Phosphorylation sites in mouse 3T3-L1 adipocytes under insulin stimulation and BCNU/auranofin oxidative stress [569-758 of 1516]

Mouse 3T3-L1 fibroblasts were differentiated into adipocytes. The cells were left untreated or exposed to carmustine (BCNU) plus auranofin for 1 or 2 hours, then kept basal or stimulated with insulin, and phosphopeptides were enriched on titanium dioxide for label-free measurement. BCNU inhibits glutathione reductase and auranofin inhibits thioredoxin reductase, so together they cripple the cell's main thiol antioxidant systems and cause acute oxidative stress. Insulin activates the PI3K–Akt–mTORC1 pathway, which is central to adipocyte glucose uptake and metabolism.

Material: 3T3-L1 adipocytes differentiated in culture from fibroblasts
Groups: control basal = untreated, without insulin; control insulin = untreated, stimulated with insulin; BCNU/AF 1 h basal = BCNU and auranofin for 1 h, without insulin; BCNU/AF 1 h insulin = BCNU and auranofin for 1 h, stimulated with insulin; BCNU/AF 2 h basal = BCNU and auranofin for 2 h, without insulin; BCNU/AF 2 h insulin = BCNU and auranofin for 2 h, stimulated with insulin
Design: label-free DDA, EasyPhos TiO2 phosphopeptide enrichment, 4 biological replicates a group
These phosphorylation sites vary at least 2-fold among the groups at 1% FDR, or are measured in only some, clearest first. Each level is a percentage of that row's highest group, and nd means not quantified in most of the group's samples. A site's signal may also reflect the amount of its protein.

gene,residue,accession,description,control basal,control insulin,BCNU/AF 1 h basal,BCNU/AF 1 h insulin,BCNU/AF 2 h basal,BCNU/AF 2 h insulin
Tnrc6b,S422,Q8BKI2,Trinucleotide repeat-containing gene 6B protein,nd,63,20,61,nd,100
Brwd1,S697,Q921C3,Bromodomain and WD repeat-containing protein 1,26,89,45,93,65,100
Hcfc1,S598,Q61191,Host cell factor 1,nd,34,25,50,38,100
Rnft1,S79,Q9DCN7,E3 ubiquitin-protein ligase RNFT1,nd,100,nd,83,20,83
Dab2ip,S702,Q3UHC7,Disabled homolog 2-interacting protein,36,82,41,80,45,100
Tacc2,S510,Q9JJG0,Transforming acidic coiled-coil-containing protein 2,23,60,23,55,31,100
Q3TEI4,S960,Q3TEI4,Uncharacterized protein C15orf39 homolog,85,nd,100,nd,70,8
Rxra,S22,P28700,Retinoic acid receptor RXR-alpha,34,75,38,70,56,100
Apbb2,S123,Q9DBR4,Amyloid beta precursor protein binding family B member 2,23,40,41,57,66,100
Ap3d1,S755,O54774,AP-3 complex subunit delta-1,17,72,25,69,31,100
Exoc4,S32,O35382,Exocyst complex component 4,24,78,nd,58,46,100
Reps1,S708,O54916,RalBP1-associated Eps domain-containing protein 1,31,98,31,100,32,99
Cry1,S588,P97784,Cryptochrome-1,36,85,49,100,44,86
Cfdp1,T202,O88271,Craniofacial development protein 1,nd,41,14,nd,28,100
Ube2j1,S266,Q9JJZ4,Ubiquitin-conjugating enzyme E2 J1,81,39,100,46,98,58
Stk11ip,S444,Q3TAA7,Serine/threonine-protein kinase 11-interacting protein,18,89,nd,100,17,46
Krcc1,S180,Q99JT5,Lysine-rich coiled-coil protein 1,16,71,31,81,50,100
Tnks1bp1,S976,P58871,182 kDa tankyrase-1-binding protein,33,57,34,54,61,100
Nfib,S292,P97863,Nuclear factor 1,10,nd,100,nd,79,nd
Nup98,T670,Q6PFD9,Nuclear pore complex protein Nup98-Nup96,30,54,34,64,41,100
Arhgap23,S550,Q69ZH9,Rho GTPase-activating protein 23,18,58,15,91,34,100
Sorbs1,S261,Q62417,Sorbin and SH3 domain-containing protein 1,50,85,39,100,31,87
Bag3,S270,Q9JLV1,BAG family molecular chaperone regulator 3,100,92,87,85,58,42
Txnl1,S113,Q8CDN6,Thioredoxin-like protein 1,86,100,59,59,35,30
Ptk2,S910,P34152,Focal adhesion kinase 1,34,65,30,67,34,100
Acbd5,S395,Q5XG73,Acyl-CoA-binding domain-containing protein 5,37,98,49,98,53,100
Slc9a1,S609,Q61165,Sodium/hydrogen exchanger 1,100,17,76,35,51,20
Atf7,S97,Q8R0S1,Cyclic AMP-dependent transcription factor ATF-7,92,35,92,46,100,83
Larp1,T762,Q6ZQ58,La-related protein 1,15,100,11,46,24,52
Emg1,S16,O35130,Ribosomal RNA small subunit methyltransferase NEP1,20,66,22,85,44,100
Bag3,S274,Q9JLV1,BAG family molecular chaperone regulator 3,100,92,87,85,58,42
Ddhd2,S447,Q80Y98,Triacylglycerol hydrolase DDHD2,80,43,100,41,96,49
Rps6,S247,P62754,Small ribosomal subunit protein eS6,14,100,7,57,11,42
Phka2,S1015,Q8BWJ3,"Phosphorylase b kinase regulatory subunit alpha, liver isoform",64,32,100,43,82,47
Eif4g1,S1196,Q6NZJ6,Eukaryotic translation initiation factor 4 gamma 1,34,93,39,100,35,56
Peg10,S30,Q7TN75,Retrotransposon-derived protein PEG10,42,86,51,89,46,100
Mtmr6,S557,Q8VE11,"Phosphatidylinositol-3,5-bisphosphate 3-phosphatase MTMR6",29,85,nd,78,35,100
Sipa1l1,S1234,Q8C0T5,Signal-induced proliferation-associated 1-like protein 1,100,78,71,86,34,33
Ubxn1,S199,Q922Y1,UBX domain-containing protein 1,13,46,24,46,29,100
Sh3bp2,S414,Q06649,SH3 domain-binding protein 2,34,77,47,91,41,100
Rps6ka1,S369,P18653,Ribosomal protein S6 kinase alpha-1,20,45,33,44,34,100
Add3,S423,Q9QYB5,Gamma-adducin,16,40,25,57,28,100
Wiz,S1045,O88286,Protein Wiz,33,67,33,57,43,100
Mycbp2,S2943,Q7TPH6,E3 ubiquitin-protein ligase MYCBP2,36,96,34,98,36,100
Eif4b,S422,Q8BGD9,Eukaryotic translation initiation factor 4B,12,100,9,76,11,71
Layn,S299,Q8C351,Layilin,100,35,68,41,72,48
Acaca,S23,Q5SWU9,Acetyl-CoA carboxylase 1,8,42,19,57,11,100
Ubr5,S1543,Q80TP3,E3 ubiquitin-protein ligase UBR5,39,100,46,94,57,96
Prrc2a,S764,Q7TSC1,Protein PRRC2A,47,100,28,64,30,85
Rrbp1,S187,Q99PL5,Ribosome-binding protein 1,93,38,100,50,77,33
Tns1,S1062,E9Q0S6,Tensin-1,93,56,100,48,86,38
Sos1,S1147,Q62245,Son of sevenless homolog 1,21,60,11,60,nd,100
Gbf1,S1790,Q6DFZ1,Golgi-specific brefeldin A-resistance guanine nucleotide exchange factor 1,11,100,15,56,26,82
Zfp395,S444,E9Q5N9,Zinc finger protein 395,32,87,43,92,60,100
Mtor,S2448,Q9JLN9,Serine/threonine-protein kinase mTOR,19,97,31,100,32,84
Pex14,S252,Q9R0A0,Peroxisomal membrane protein PEX14,9,72,9,40,nd,100
Wdr33,S1273,Q8K4P0,pre-mRNA 3' end processing protein WDR33,29,80,34,76,60,100
Ubxn6,S36,Q99PL6,UBX domain-containing protein 6,100,96,84,93,52,40
Frs2,S503,Q8C180,Fibroblast growth factor receptor substrate 2,30,70,nd,72,39,100
Pcm1,S1280,Q9R0L6,Pericentriolar material 1 protein,25,23,45,36,37,100
Irs2,S388,P81122,Insulin receptor substrate 2,28,100,35,96,24,94
Zfp395,S247,E9Q5N9,Zinc finger protein 395,36,100,38,93,32,74
Plec,S4620,Q9QXS1,Plectin,100,47,54,54,37,27
Tulp3,S167,O88413,Tubby-related protein 3,nd,36,11,nd,nd,100
Slc35e1,S363,Q8CD26,Solute carrier family 35 member E1,nd,47,nd,51,22,100
Mideas,S988,E9Q2I4,Mitotic deacetylase associated SANT domain protein,29,46,44,52,74,100
Rbm6,S611,Q3ULB0,RNA binding motif protein 6,nd,72,25,53,33,100
Phldb1,S431,Q6PDH0,Pleckstrin homology-like domain family B member 1,32,90,44,77,39,100
Senp7,S13,Q8BUH8,Sentrin-specific protease 7,17,100,26,72,12,34
Ap3d1,S825,O54774,AP-3 complex subunit delta-1,25,100,37,91,33,84
Prrc2a,S454,Q7TSC1,Protein PRRC2A,62,37,94,44,100,77
Samd4b,S600,Q80XS6,Protein Smaug homolog 2,nd,53,23,57,26,100
Add1,T610,Q9QYC0,Alpha-adducin,33,67,34,69,42,100
Phf6,S138,Q9D4J7,PHD finger protein 6,14,75,nd,nd,nd,100
Mrgbp,S191,Q9DAT2,MRG/MORF4L-binding protein,100,19,87,21,68,20
Lyst,S195,P97412,Lysosomal-trafficking regulator,36,100,33,80,34,57
Mical3,S1154,Q8CJ19,[F-actin]-monooxygenase MICAL3,31,72,38,70,41,100
Irs1,S1096,P35569,Insulin receptor substrate 1,20,68,39,47,31,100
Slx9,S38,P58468,Ribosome biogenesis protein SLX9 homolog,24,70,25,70,35,100
Pi4k2a,S462,Q2TBE6,Phosphatidylinositol 4-kinase type 2-alpha,42,100,43,99,48,82
Trak1,S782,Q6PD31,Trafficking kinesin-binding protein 1,nd,94,nd,86,22,100
Tsc22d4,S24,Q9EQN3,TSC22 domain family protein 4,25,76,38,82,48,100
Cic,S1644,Q924A2,Protein capicua homolog,31,53,25,54,27,100
Naa80,S286,Q9R123,N-alpha-acetyltransferase 80,nd,45,19,53,nd,100
Limk1,S271,P53668,LIM domain kinase 1,17,39,34,57,nd,100
Map3k20,S634,Q9ESL4,Mitogen-activated protein kinase kinase kinase 20,100,41,97,52,89,36
Ccar2,S124,Q8VDP4,Cell cycle and apoptosis regulator protein 2,nd,16,nd,29,30,100
Phka1,S986,P18826,"Phosphorylase b kinase regulatory subunit alpha, skeletal muscle isoform",93,39,87,42,100,60
Lipe,S512,P54310,Hormone-sensitive lipase,69,32,81,34,100,33
Aff4,S831,Q9ESC8,AF4/FMR2 family member 4,nd,100,nd,91,24,87
Map1s,S670,Q8C052,Microtubule-associated protein 1S,33,95,34,89,38,100
Bcl9l,S1475,Q67FY2,B-cell CLL/lymphoma 9-like protein,9,79,27,66,48,100
Pgm3,S64,Q9CYR6,Phosphoacetylglucosamine mutase,82,39,100,57,64,28
Pgm1,S117,Q9D0F9,Phosphoglucomutase-1,45,37,100,71,37,29
Phf2,S650,Q9WTU0,Lysine-specific demethylase PHF2,44,59,35,71,38,100
Ccs,S267,Q9WU84,Copper chaperone for superoxide dismutase,63,42,100,46,96,61
Ulk1,S757,O70405,Serine/threonine-protein kinase ULK1,29,70,25,100,21,79
Ahnak,S3140,E9Q616,AHNAK nucleoprotein,18,nd,27,38,53,100
Stx12,S142,Q9ER00,Syntaxin-12,46,100,37,86,33,61
Phf3,S658,B2RQG2,PHD finger protein 3,14,100,12,65,36,72
Tpd52l2,S5,Q9CYZ2,Tumor protein D54,94,43,97,46,100,60
Larp4,S378,Q8BWW4,La-related protein 4,nd,100,24,79,nd,97
Cfl1,S3,P18760,Cofilin-1,56,40,56,59,100,95
Plin1,S492,Q8CGN5,Perilipin-1,58,31,69,38,68,100
Ptbp3,S134,Q8BHD7,Polypyrimidine tract-binding protein 3,nd,94,nd,100,18,43
Larp4,S396,Q8BWW4,La-related protein 4,71,nd,86,34,100,36
Dennd4c,S1221,A6H8H2,DENN domain-containing protein 4C,nd,23,nd,40,nd,100
Apbb2,S330,Q9DBR4,Amyloid beta precursor protein binding family B member 2,100,35,75,52,89,76
Mpdz,S1271,Q8VBX6,Multiple PDZ domain protein,22,100,nd,95,36,76
Rtkn,S520,Q8C6B2,Rhotekin,34,89,27,100,28,74
Ahnak,S5508,E9Q616,AHNAK nucleoprotein,100,46,44,37,33,14
Ubxn1,S200,Q922Y1,UBX domain-containing protein 1,10,nd,11,35,nd,100
Rb1cc1,S1366,Q9ESK9,RB1-inducible coiled-coil protein 1,74,18,100,39,51,31
Ahnak,S5099,E9Q616,AHNAK nucleoprotein,100,83,78,82,44,40
Cic,S2299,Q924A2,Protein capicua homolog,35,97,53,93,78,100
Tcf12,S583,Q61286,Transcription factor 12,36,100,44,92,47,100
Nup35,T48,Q8R4R6,Nucleoporin NUP35,21,54,nd,61,21,100
Adnp,S708,Q9Z103,Activity-dependent neuroprotector homeobox protein,35,58,44,71,49,100
Ttc39b,S27,Q8BYY4,Tetratricopeptide repeat protein 39B,17,77,nd,76,nd,100
Nhsl2,S499,B1AXH1,NHS-like protein 2,31,89,51,99,63,100
Sik3,S884,Q6P4S6,Serine/threonine-protein kinase SIK3,nd,51,23,69,41,100
Pcm1,S378,Q9R0L6,Pericentriolar material 1 protein,nd,77,28,nd,25,100
Pus7,S40,Q91VU7,Pseudouridylate synthase 7 homolog,42,31,45,35,100,83
Prrc2a,S1002,Q7TSC1,Protein PRRC2A,59,73,47,81,41,100
Arhgef40,S959,Q3UPH7,Rho guanine nucleotide exchange factor 40,100,94,78,78,45,43
Srrm2,S1209,Q8BTI8,Serine/arginine repetitive matrix protein 2,65,40,44,36,100,84
Nelfe,S131,P19426,Negative elongation factor E,nd,52,19,55,36,100
Ric8a,S501,Q3TIR3,Chaperone Ric-8A,38,100,38,97,40,60
Son,S94,Q9QX47,Protein SON,30,88,45,83,55,100
Irf2bpl,S69,Q8K3X4,Probable E3 ubiquitin-protein ligase IRF2BPL,45,80,42,74,40,100
Bad,S112,Q61337,Bcl2-associated agonist of cell death,nd,63,12,93,nd,100
Ahnak,T5590,E9Q616,AHNAK nucleoprotein,75,40,90,47,100,49
Sbf1,S1141,Q6ZPE2,Myotubularin-related protein 5,78,10,95,57,100,57
Tbc1d9b,T1099,Q5SVR0,TBC1 domain family member 9B,nd,32,nd,45,nd,100
Gys1,S645,Q9Z1E4,"Glycogen [starch] synthase, muscle",39,77,57,100,30,71
Bod1l,S795,E9Q6J5,Biorientation of chromosomes in cell division protein 1-like 1,nd,54,nd,59,30,100
Atxn2l,S633,Q7TQH0,Ataxin-2-like protein,100,nd,83,32,90,45
Plin1,S174,Q8CGN5,Perilipin-1,26,nd,50,47,74,100
Sorbs3,S412,Q9R1Z8,Vinexin,100,67,60,59,39,47
Rtn4,S109,Q99P72,Reticulon-4,23,63,46,67,53,100
Usp35,S929,M0QWN7,Ubiquitin carboxyl-terminal hydrolase,34,67,28,74,37,100
Ythdf2,S39,Q91YT7,YTH domain-containing family protein 2,nd,70,21,67,nd,100
Wiz,S1160,O88286,Protein Wiz,20,51,20,nd,37,100
Tbc1d4,S348,Q8BYJ6,TBC1 domain family member 4,51,100,29,83,33,84
Ddx17,S520,Q501J6,Probable ATP-dependent RNA helicase DDX17,13,82,16,75,41,100
Stx7,S129,O70439,Syntaxin-7,14,100,13,71,11,53
Rptor,S696,Q8K4Q0,Regulatory-associated protein of mTOR,nd,22,nd,50,nd,100
Ndrg2,S350,Q9QYG0,Protein NDRG2,35,100,40,91,38,84
Zc3hc1,S394,Q80YV2,Zinc finger C3HC-type protein 1,35,86,42,100,37,97
Slc9a1,S707,Q61165,Sodium/hydrogen exchanger 1,37,73,46,74,15,100
Rnf113a1,S6,Q8R3P8,Ring finger protein 113A1,nd,82,20,79,30,100
Hspa12b,S276,Q9CZJ2,Heat shock 70 kDa protein 12B,29,100,37,79,29,66
Dock1,S1743,Q8BUR4,Dedicator of cytokinesis protein 1,43,88,35,76,41,100
Srrm2,T2268,Q8BTI8,Serine/arginine repetitive matrix protein 2,91,57,100,66,53,34
Sipa1l1,S288,Q8C0T5,Signal-induced proliferation-associated 1-like protein 1,44,84,47,78,45,100
Irs2,S306,P81122,Insulin receptor substrate 2,nd,100,12,nd,nd,nd
Tjp1,S912,P39447,Tight junction protein ZO-1,100,91,66,86,40,66
Cdk13,T1058,Q69ZA1,Cyclin-dependent kinase 13,100,37,91,49,69,25
Pdzd8,S515,B9EJ80,PDZ domain-containing protein 8,44,98,49,100,39,66
Wrnip1,S77,Q91XU0,ATPase WRNIP1,26,57,39,72,79,100
Ubr4,T2712,A2AN08,E3 ubiquitin-protein ligase UBR4,93,38,100,40,94,54
Wdr62,S1234,Q3U3T8,WD repeat-containing protein 62,21,39,28,62,50,100
Prrc2b,S415,Q7TPM1,Protein PRRC2B,32,93,40,94,60,100
Tp53bp1,T434,P70399,TP53-binding protein 1,nd,36,nd,45,23,100
Tacc1,S376,Q6Y685,Transforming acidic coiled-coil-containing protein 1,19,68,11,88,11,100
Sox5,S414,P35710,Transcription factor SOX-5,39,77,44,81,39,100
Pds5a,S1185,Q6A026,Sister chromatid cohesion protein PDS5 homolog A,nd,65,nd,70,21,100
Sipa1l1,S1412,Q8C0T5,Signal-induced proliferation-associated 1-like protein 1,100,64,77,68,55,12
Tfeb,S466,Q9R210,Transcription factor EB,34,100,35,76,34,89
Ndrg2,S338,Q9QYG0,Protein NDRG2,100,33,97,38,95,41
Arl6ip6,S80,Q8BH07,ADP-ribosylation factor-like protein 6-interacting protein 6,39,58,47,65,58,100
Map1a,S1762,Q9QYR6,Microtubule-associated protein 1A,46,89,26,72,28,100
Ahnak,S5630,E9Q616,AHNAK nucleoprotein,11,41,34,19,12,100
Atp7a,S357,Q64430,Copper-transporting ATPase 1,28,nd,nd,71,36,100
Taf9,S149,Q8VI33,Transcription initiation factor TFIID subunit 9,nd,100,nd,66,20,100
Pde4d,S110,Q01063,"cAMP-specific 3',5'-cyclic phosphodiesterase 4D",25,93,26,100,25,nd
Tjp2,S140,Q9Z0U1,Tight junction protein 2,24,97,20,100,39,100
Slain2,S358,Q8CI08,SLAIN motif-containing protein 2,100,45,76,43,70,27
Jun,T62,P05627,Transcription factor Jun,14,28,28,nd,nd,100
Tacc2,S514,Q9JJG0,Transforming acidic coiled-coil-containing protein 2,17,54,18,30,25,100
Gphn,S194,Q8BUV3,Gephyrin,33,70,37,80,36,100
Irs2,S635,P81122,Insulin receptor substrate 2,nd,100,27,80,26,44
Nav3,S1116,Q80TN7,Neuron navigator 3,78,33,97,44,100,58
Cic,S691,Q924A2,Protein capicua homolog,19,nd,15,53,20,100
Nfib,S264,P97863,Nuclear factor 1,27,30,36,28,84,100
Med24,S860,Q99K74,Mediator of RNA polymerase II transcription subunit 24,11,66,nd,100,89,71
Lpin1,S106,Q91ZP3,Phosphatidate phosphatase LPIN1,33,100,40,95,51,81
Add3,S42,Q9QYB5,Gamma-adducin,43,62,49,71,45,100
Stk3,S391,Q9JI10,Serine/threonine-protein kinase 3,32,77,32,72,41,100
Samd4b,S271,Q80XS6,Protein Smaug homolog 2,36,81,39,83,30,100